# Amino acids and tyrosine-derived metabolites in whole adult female Drosophila melanogaster on tyrosine-free holidic diets with low or full amino acid content

Adult female Canton-S fruit flies were fed for 7 days on a chemically defined (holidic) diet. The diet was either complete or lacked tyrosine, and its total amino acids were at 40% or 100% of the standard amount. Whole bodies were then analysed by targeted LC-MS/MS for free amino acids and the tyrosine-derived metabolites L-DOPA, dopamine and octopamine. Flies can make tyrosine from phenylalanine by phenylalanine hydroxylase, so removing dietary tyrosine lowers its supply without abolishing it.

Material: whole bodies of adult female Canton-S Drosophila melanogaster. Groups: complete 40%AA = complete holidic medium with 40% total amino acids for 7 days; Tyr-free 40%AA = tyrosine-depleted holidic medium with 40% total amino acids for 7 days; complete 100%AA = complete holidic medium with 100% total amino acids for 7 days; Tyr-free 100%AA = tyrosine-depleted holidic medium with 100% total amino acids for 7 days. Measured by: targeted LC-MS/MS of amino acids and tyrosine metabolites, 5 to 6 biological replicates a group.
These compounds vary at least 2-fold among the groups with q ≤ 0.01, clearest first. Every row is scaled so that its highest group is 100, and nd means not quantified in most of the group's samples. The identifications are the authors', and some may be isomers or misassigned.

Tyrosine: complete 40%AA = 69, Tyr-free 40%AA = 15, complete 100%AA = 100, Tyr-free 100%AA = 60
Levodopa: complete 40%AA = 100, Tyr-free 40%AA = 20, complete 100%AA = 99, Tyr-free 100%AA = 60
Dopamine: complete 40%AA = 76, Tyr-free 40%AA = 23, complete 100%AA = 90, Tyr-free 100%AA = 100
Octopamine: complete 40%AA = 77, Tyr-free 40%AA = 27, complete 100%AA = 100, Tyr-free 100%AA = 98
Methionine: complete 40%AA = 44, Tyr-free 40%AA = 58, complete 100%AA = 100, Tyr-free 100%AA = 84
Threonine: complete 40%AA = 57, Tyr-free 40%AA = 100, complete 100%AA = 47, Tyr-free 100%AA = 50
Phenylalanine: complete 40%AA = 50, Tyr-free 40%AA = 47, complete 100%AA = 100, Tyr-free 100%AA = 81

Tyrosine and L-DOPA are lowest on the tyrosine-free diet with 40% amino acids. Their drop is milder when tyrosine is removed from the full amino acid diet. Dopamine and octopamine also fall on the tyrosine-free 40% diet, but not on the tyrosine-free 100% diet. Methionine and phenylalanine are higher with 100% than with 40% total amino acids, while threonine peaks on the tyrosine-free 40% diet.